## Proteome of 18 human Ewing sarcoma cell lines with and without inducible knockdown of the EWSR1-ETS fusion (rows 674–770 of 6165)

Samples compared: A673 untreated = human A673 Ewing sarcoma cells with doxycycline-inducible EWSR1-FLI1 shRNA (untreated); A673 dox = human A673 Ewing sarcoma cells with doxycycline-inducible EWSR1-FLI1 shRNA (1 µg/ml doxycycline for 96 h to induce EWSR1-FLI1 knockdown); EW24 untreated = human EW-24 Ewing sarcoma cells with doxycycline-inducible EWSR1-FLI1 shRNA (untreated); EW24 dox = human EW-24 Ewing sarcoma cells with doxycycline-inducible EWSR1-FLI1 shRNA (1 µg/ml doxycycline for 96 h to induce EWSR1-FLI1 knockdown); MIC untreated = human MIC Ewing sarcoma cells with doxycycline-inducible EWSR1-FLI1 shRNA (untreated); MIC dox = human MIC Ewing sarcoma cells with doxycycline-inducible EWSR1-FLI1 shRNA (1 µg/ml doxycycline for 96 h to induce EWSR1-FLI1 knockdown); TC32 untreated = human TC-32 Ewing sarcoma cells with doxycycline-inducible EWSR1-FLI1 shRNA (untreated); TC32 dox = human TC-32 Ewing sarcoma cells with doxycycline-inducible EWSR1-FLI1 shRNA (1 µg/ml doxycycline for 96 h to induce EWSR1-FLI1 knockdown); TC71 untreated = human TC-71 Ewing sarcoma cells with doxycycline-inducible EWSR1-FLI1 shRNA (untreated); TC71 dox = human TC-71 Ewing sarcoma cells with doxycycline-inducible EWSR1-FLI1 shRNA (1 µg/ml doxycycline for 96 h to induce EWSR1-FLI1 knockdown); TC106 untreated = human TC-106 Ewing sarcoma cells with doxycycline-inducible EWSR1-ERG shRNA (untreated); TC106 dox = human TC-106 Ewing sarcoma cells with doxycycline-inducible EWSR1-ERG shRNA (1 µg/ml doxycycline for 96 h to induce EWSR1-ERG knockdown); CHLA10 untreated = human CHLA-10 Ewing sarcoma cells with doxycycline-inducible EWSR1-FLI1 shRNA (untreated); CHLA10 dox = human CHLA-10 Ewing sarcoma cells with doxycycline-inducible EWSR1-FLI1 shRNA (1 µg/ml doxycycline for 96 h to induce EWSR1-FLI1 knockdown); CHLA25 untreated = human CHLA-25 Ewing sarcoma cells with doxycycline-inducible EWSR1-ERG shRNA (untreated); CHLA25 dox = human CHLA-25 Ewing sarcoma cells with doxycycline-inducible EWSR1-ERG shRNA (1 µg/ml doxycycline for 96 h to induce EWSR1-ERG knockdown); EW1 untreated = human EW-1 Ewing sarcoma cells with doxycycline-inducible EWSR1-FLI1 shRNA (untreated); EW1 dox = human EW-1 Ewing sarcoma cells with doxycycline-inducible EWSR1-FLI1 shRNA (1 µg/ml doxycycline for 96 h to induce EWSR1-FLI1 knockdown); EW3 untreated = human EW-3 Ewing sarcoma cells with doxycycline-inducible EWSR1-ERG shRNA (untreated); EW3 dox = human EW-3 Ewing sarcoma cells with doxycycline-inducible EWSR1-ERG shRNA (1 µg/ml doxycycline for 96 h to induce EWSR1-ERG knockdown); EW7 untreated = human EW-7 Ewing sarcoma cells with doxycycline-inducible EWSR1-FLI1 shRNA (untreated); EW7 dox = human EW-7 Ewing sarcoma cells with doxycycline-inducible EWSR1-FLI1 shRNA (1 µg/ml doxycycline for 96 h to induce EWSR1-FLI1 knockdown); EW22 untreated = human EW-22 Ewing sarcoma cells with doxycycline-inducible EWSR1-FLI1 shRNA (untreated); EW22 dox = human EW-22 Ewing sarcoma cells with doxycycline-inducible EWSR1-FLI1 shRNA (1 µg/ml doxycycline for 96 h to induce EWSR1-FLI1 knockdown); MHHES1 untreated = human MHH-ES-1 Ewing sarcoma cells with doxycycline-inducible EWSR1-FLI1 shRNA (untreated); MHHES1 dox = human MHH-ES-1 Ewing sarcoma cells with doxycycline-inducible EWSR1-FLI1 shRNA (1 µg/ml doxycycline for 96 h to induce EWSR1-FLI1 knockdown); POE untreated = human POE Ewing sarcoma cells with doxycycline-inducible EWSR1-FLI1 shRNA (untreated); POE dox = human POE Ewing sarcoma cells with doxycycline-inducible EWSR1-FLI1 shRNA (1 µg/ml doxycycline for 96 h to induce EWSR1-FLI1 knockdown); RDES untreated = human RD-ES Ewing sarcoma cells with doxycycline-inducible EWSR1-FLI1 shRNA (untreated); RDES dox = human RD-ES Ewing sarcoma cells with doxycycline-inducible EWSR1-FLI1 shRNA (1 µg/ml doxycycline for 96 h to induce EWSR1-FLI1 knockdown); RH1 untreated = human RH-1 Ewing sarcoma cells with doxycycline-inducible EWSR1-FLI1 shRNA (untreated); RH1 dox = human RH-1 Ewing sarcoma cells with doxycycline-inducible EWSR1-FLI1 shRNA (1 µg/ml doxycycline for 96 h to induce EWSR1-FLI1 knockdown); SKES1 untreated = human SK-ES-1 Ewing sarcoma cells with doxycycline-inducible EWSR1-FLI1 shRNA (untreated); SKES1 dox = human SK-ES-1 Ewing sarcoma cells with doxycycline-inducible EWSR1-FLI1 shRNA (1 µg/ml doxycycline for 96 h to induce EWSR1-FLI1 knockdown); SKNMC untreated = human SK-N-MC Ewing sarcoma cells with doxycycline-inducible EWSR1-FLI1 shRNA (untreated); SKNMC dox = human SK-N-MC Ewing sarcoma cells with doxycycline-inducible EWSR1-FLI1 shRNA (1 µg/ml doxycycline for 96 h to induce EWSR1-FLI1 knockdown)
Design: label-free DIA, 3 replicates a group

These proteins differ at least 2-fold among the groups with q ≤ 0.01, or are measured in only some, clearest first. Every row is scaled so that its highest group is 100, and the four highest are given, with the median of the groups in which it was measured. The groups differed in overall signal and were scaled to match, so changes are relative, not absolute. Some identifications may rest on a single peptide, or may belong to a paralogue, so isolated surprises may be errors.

| symbol | accession | levels |
| --- | --- | --- |
| GLB1 | P16278 | TC71 dox (100), EW22 dox (98), SKES1 dox (83), A673 dox (81), median of 36 (39) |
| ZNF618 | Q5T7W0 | EW22 dox (100), EW22 untreated (58), CHLA10 dox (54), CHLA10 untreated (34), median of 14 (10) |
| ANKMY2 | Q8IV38 | RH1 dox (100), A673 untreated (83), RH1 untreated (82), SKNMC dox (79), median of 32 (35) |
| PURA | Q00577 | RDES dox (100), SKNMC dox (97), CHLA25 dox (91), EW22 dox (89), median of 34 (49) |
| ETNK1 | Q9HBU6 | TC32 untreated (100), TC32 dox (99), RH1 untreated (93), RH1 dox (87), median of 18 (19) |
| NME3 | Q13232 | CHLA25 dox (100), CHLA25 untreated (71), EW22 dox (56), EW3 dox (54), median of 30 (28) |
| BDH1 | Q02338 | MIC untreated (100), MIC dox (98), EW22 dox (85), EW1 dox (76), median of 28 (29) |
| SNX18 | Q96RF0 | TC106 dox (100), TC106 untreated (66), TC71 dox (41), EW3 untreated (40), median of 36 (17) |
| LRP1 | Q07954 | EW24 dox (100), EW22 dox (98), EW24 untreated (82), POE dox (74), median of 36 (28) |
| KCT2 | Q8NC54 | EW1 dox (100), EW1 untreated (88), TC106 untreated (62), A673 untreated (58), median of 30 (20) |
| SH3GLB2 | Q9NR46 | CHLA25 dox (100), CHLA25 untreated (87), EW22 untreated (54), EW22 dox (54), median of 30 (24) |
| ZNF598 | Q86UK7 | RDES untreated (100), A673 untreated (77), SKNMC untreated (63), A673 dox (36), median of 34 (18) |
| CEP41 | Q9BYV8 | CHLA10 untreated (100), CHLA10 dox (85), RH1 dox (66), RH1 untreated (62), median of 26 (23) |
| FADS2 | O95864 | TC71 untreated (100), TC32 untreated (87), RH1 untreated (67), TC32 dox (63), median of 34 (26) |
| TMX4 | Q9H1E5 | EW7 dox (100), EW7 untreated (82), CHLA25 untreated (22), CHLA25 dox (20), median of 36 (10) |
| SAMD11 | Q96NU1 | EW7 dox (100), TC71 dox (90), SKES1 untreated (70), SKES1 dox (63), median of 22 (38) |
| TGS1 | Q96RS0 | EW7 untreated (100), SKES1 dox (87), SKES1 untreated (73), EW7 dox (71), median of 26 (34) |
| SYNM | O15061 | TC106 dox (100), TC106 untreated (88), CHLA10 dox (87), MHHES1 dox (86), median of 32 (56) |
| PI4K2A | Q9BTU6 | RH1 dox (100), RH1 untreated (93), RDES dox (41), A673 dox (36), median of 36 (20) |
| USP54 | Q70EL1 | POE untreated (100), POE dox (69), RH1 dox (55), RH1 untreated (51), median of 20 (14) |
| CAAP1 | Q9H8G2 | EW22 dox (100), EW22 untreated (85), TC71 untreated (75), EW3 dox (73), median of 34 (37) |
| SARS2 | Q9NP81 | RH1 dox (100), EW3 untreated (93), RH1 untreated (84), EW3 dox (82), median of 36 (10) |
| PDP1 | Q9P0J1 | EW22 dox (100), EW7 dox (93), A673 dox (93), EW22 untreated (88), median of 32 (23) |
| ASNS | P08243 | TC106 dox (100), SKNMC untreated (86), MHHES1 untreated (52), RDES dox (52), median of 36 (26) |
| CLGN | O14967 | CHLA10 dox (100), EW7 dox (100), CHLA10 untreated (95), EW7 untreated (79), median of 26 (21) |
| TMT1B | Q6UX53 | EW1 dox (100), TC106 dox (98), TC106 untreated (85), EW1 untreated (79), median of 36 (12) |
| ZWILCH | Q9H900 | SKNMC dox (100), SKNMC untreated (97), POE untreated (80), TC71 untreated (77), median of 36 (46) |
| PYGL | P06737 | TC71 dox (100), TC71 untreated (93), EW1 dox (49), EW1 untreated (36), median of 16 (9) |
| RRM2B | Q7LG56 | CHLA10 dox (100), EW7 dox (85), TC32 dox (68), CHLA10 untreated (67), median of 26 (22) |
| TERF2IP | Q9NYB0 | EW3 dox (100), EW3 untreated (88), CHLA25 dox (80), CHLA25 untreated (78), median of 36 (34) |
| IQGAP2 | Q13576 | EW3 dox (100), EW1 dox (78), A673 dox (66), EW3 untreated (65), median of 36 (21) |
| SBNO1 | A3KN83 | EW24 untreated (100), CHLA10 untreated (97), EW24 dox (92), CHLA10 dox (83), median of 34 (27) |
| RBMS1 | P29558 | A673 dox (100), MHHES1 dox (76), TC71 dox (73), RDES dox (57), median of 32 (29) |
| ERCC6L | Q2NKX8 | RH1 untreated (100), RH1 dox (88), CHLA10 untreated (53), MIC dox (51), median of 28 (21) |
| TXLNG | Q9NUQ3 | EW22 untreated (100), EW22 dox (75), TC32 untreated (62), RH1 untreated (52), median of 36 (27) |
| QSOX2 | Q6ZRP7 | POE untreated (100), RDES untreated (85), POE dox (70), EW7 untreated (54), median of 36 (27) |
| INTS4 | Q96HW7 | TC71 dox (100), TC71 untreated (73), EW1 untreated (66), EW1 dox (65), median of 36 (42) |
| MBD3 | O95983 | TC106 dox (100), TC106 untreated (51), TC71 dox (41), EW7 dox (34), median of 34 (12) |
| NFIA | Q12857 | EW22 dox (100), EW22 untreated (52), CHLA25 dox (30), MHHES1 untreated (28), median of 26 (12) |
| TTC4 | O95801 | MIC untreated (100), MIC dox (92), EW22 untreated (69), EW24 dox (59), median of 28 (32) |
| STX6 | O43752 | TC32 untreated (100), CHLA25 dox (96), TC71 untreated (91), EW1 dox (90), median of 32 (69) |
| BCKDK | O14874 | EW22 dox (100), EW22 untreated (91), EW1 dox (68), RH1 dox (68), median of 24 (22) |
| AK3 | Q9UIJ7 | EW3 dox (100), EW3 untreated (91), EW1 dox (87), MIC dox (78), median of 36 (54) |
| POGK | Q9P215 | TC32 untreated (100), TC32 dox (100), CHLA10 dox (83), CHLA10 untreated (79), median of 20 (45) |
| TARS2 | Q9BW92 | TC32 dox (100), TC71 dox (88), TC32 untreated (86), TC71 untreated (76), median of 34 (47) |
| SCYL1 | Q96KG9 | A673 dox (100), A673 untreated (93), SKNMC dox (67), RH1 dox (65), median of 36 (42) |
| GALNS | P34059 | A673 dox (100), A673 untreated (60), RDES dox (54), TC71 dox (52), median of 22 (32) |
| PGS1 | Q32NB8 | SKES1 dox (100), MHHES1 dox (86), SKES1 untreated (74), TC106 untreated (61), median of 24 (30) |
| GOSR1 | O95249 | RDES dox (100), A673 untreated (96), A673 dox (87), RDES untreated (75), median of 32 (39) |
| DPY19L1 | Q2PZI1 | EW1 dox (100), RH1 untreated (75), SKNMC untreated (65), EW1 untreated (61), median of 32 (23) |
| OAS3 | Q9Y6K5 | MHHES1 untreated (100), MHHES1 dox (85), POE untreated (28), POE dox (25), median of 20 (9) |
| AGO1 | Q9UL18 | EW22 dox (100), SKES1 dox (87), EW22 untreated (66), POE dox (66), median of 30 (35) |
| SAMHD1 | Q9Y3Z3 | CHLA10 dox (100), EW7 dox (93), CHLA10 untreated (70), RH1 dox (55), median of 34 (26) |
| PLD3 | Q8IV08 | EW22 dox (100), EW1 dox (80), CHLA10 dox (74), EW3 dox (66), median of 36 (30) |
| DCAF8 | Q5TAQ9 | EW24 dox (100), EW24 untreated (92), SKES1 untreated (67), CHLA10 dox (59), median of 34 (30) |
| MCU | Q8NE86 | MHHES1 dox (100), EW1 dox (69), EW1 untreated (61), EW3 dox (54), median of 14 (46) |
| RNASEH2B | Q5TBB1 | CHLA25 untreated (100), SKNMC untreated (86), SKNMC dox (86), CHLA25 dox (82), median of 30 (37) |
| MAOA | P21397 | MIC untreated (100), MIC dox (97), A673 dox (39), RH1 untreated (33), median of 24 (12) |
| ANXA2 | P07355 | A673 dox (100), RDES dox (92), MHHES1 dox (76), TC32 dox (69), median of 36 (23) |
| HEXB | P07686 | EW1 dox (100), RDES dox (84), TC71 dox (78), RDES untreated (70), median of 36 (42) |
| MTCL2 | O94964 | CHLA10 dox (100), CHLA10 untreated (97), A673 untreated (86), EW1 untreated (82), median of 12 (62) |
| SMARCAD1 | Q9H4L7 | POE dox (100), POE untreated (99), TC106 dox (97), EW1 dox (95), median of 36 (63) |
| PRKAB2 | O43741 | TC32 untreated (100), TC32 dox (79), RDES dox (54), TC71 untreated (49), median of 24 (10) |
| EPHB4 | P54760 | CHLA10 untreated (100), CHLA10 dox (97), RH1 untreated (70), SKNMC dox (65), median of 32 (34) |
| STK25 | O00506 | CHLA25 untreated (100), CHLA25 dox (87), MIC dox (84), MIC untreated (78), median of 32 (15) |
| PHAX | Q9H814 | EW7 untreated (100), EW7 dox (77), EW24 untreated (72), EW1 untreated (68), median of 36 (21) |
| NUDT4 | Q9NZJ9 | POE untreated (100), POE dox (84), EW7 untreated (66), CHLA10 untreated (53), median of 36 (27) |
| PKP1 | Q13835 | A673 untreated (100), RDES untreated (52), RH1 untreated (51), A673 dox (49), median of 32 (17) |
| LSAMP | Q13449 | EW3 dox (100), EW3 untreated (93), SKNMC dox (89), SKNMC untreated (62), median of 18 (15) |
| DHFR | P00374 | TC106 untreated (100), TC106 dox (75), EW1 untreated (55), SKNMC untreated (53), median of 36 (23) |
| ERGIC2 | Q96RQ1 | POE untreated (100), POE dox (90), EW7 dox (76), EW7 untreated (71), median of 30 (46) |
| FAM169A | Q9Y6X4 | EW3 dox (100), MIC untreated (81), MIC dox (76), EW22 dox (67), median of 16 (32) |
| AHCYL2 | Q96HN2 | CHLA10 untreated (100), CHLA10 dox (99), EW3 dox (89), EW3 untreated (47), median of 28 (9) |
| OPA3 | Q9H6K4 | CHLA10 dox (100), CHLA10 untreated (80), EW1 dox (67), TC32 dox (62), median of 26 (25) |
| ECH1 | Q13011 | RH1 dox (100), RH1 untreated (80), CHLA25 dox (63), CHLA25 untreated (54), median of 36 (16) |
| DGKB | Q9Y6T7 | MIC untreated (100), RH1 untreated (87), TC71 untreated (85), MIC dox (76), median of 36 (40) |
| ST13 | P50502 | RDES dox (100), MIC dox (100), A673 untreated (94), SKNMC untreated (92), median of 36 (58) |
| CASP3 | P42574 | RDES dox (100), MIC dox (64), RDES untreated (63), MIC untreated (61), median of 36 (24) |
| THG1L | Q9NWX6 | SKNMC untreated (100), SKNMC dox (85), MHHES1 dox (66), EW1 untreated (63), median of 36 (33) |
| PODXL2 | Q9NZ53 | RDES dox (100), MIC dox (89), MIC untreated (84), RDES untreated (78), median of 18 (31) |
| TCP11L1 | Q9NUJ3 | A673 dox (100), A673 untreated (67), RDES dox (55), RDES untreated (30), median of 24 (17) |
| HELLS | Q9NRZ9 | TC106 untreated (100), MIC untreated (88), MIC dox (78), MHHES1 untreated (75), median of 36 (38) |
| TSFM | P43897 | MIC untreated (100), MIC dox (98), EW7 dox (20), EW7 untreated (19), median of 36 (13) |
| DCTD | P32321 | EW7 dox (100), EW7 untreated (84), RDES untreated (70), RDES dox (58), median of 34 (19) |
| SPR | P35270 | RH1 untreated (100), RH1 dox (91), EW7 dox (79), MIC untreated (60), median of 36 (28) |
| ATL2 | Q8NHH9 | POE untreated (100), POE dox (95), A673 untreated (49), A673 dox (35), median of 36 (11) |
| TYMS | P04818 | MIC dox (100), MIC untreated (86), EW24 untreated (66), EW24 dox (55), median of 36 (24) |
| KNTC1 | P50748 | SKNMC untreated (100), SKNMC dox (90), POE untreated (85), EW24 untreated (78), median of 36 (29) |
| UBE2C | O00762 | TC106 untreated (100), TC106 dox (82), MIC dox (71), MIC untreated (70), median of 36 (30) |
| LASP1 | Q14847 | EW7 dox (100), SKNMC dox (85), EW22 dox (81), A673 dox (79), median of 36 (45) |
| DUT | P33316 | TC106 untreated (100), TC106 dox (79), TC32 untreated (46), RDES untreated (39), median of 36 (17) |
| TAOK3 | Q9H2K8 | A673 dox (100), EW7 dox (71), A673 untreated (67), RDES dox (64), median of 16 (24) |
| MORF4L2 | Q15014 | EW22 untreated (100), EW7 untreated (90), EW22 dox (85), SKES1 untreated (83), median of 36 (13) |
| CADM4 | Q8NFZ8 | CHLA10 dox (100), EW24 dox (99), CHLA10 untreated (92), EW24 untreated (91), median of 28 (39) |
| PVR | P15151 | A673 dox (100), A673 untreated (79), RDES dox (75), RDES untreated (64), median of 22 (48) |
| PYCR3 | Q53H96 | EW7 dox (100), EW7 untreated (94), TC106 untreated (73), MIC dox (66), median of 34 (40) |
| FLNB | O75369 | RDES dox (100), EW3 dox (66), A673 dox (62), EW22 dox (55), median of 36 (30) |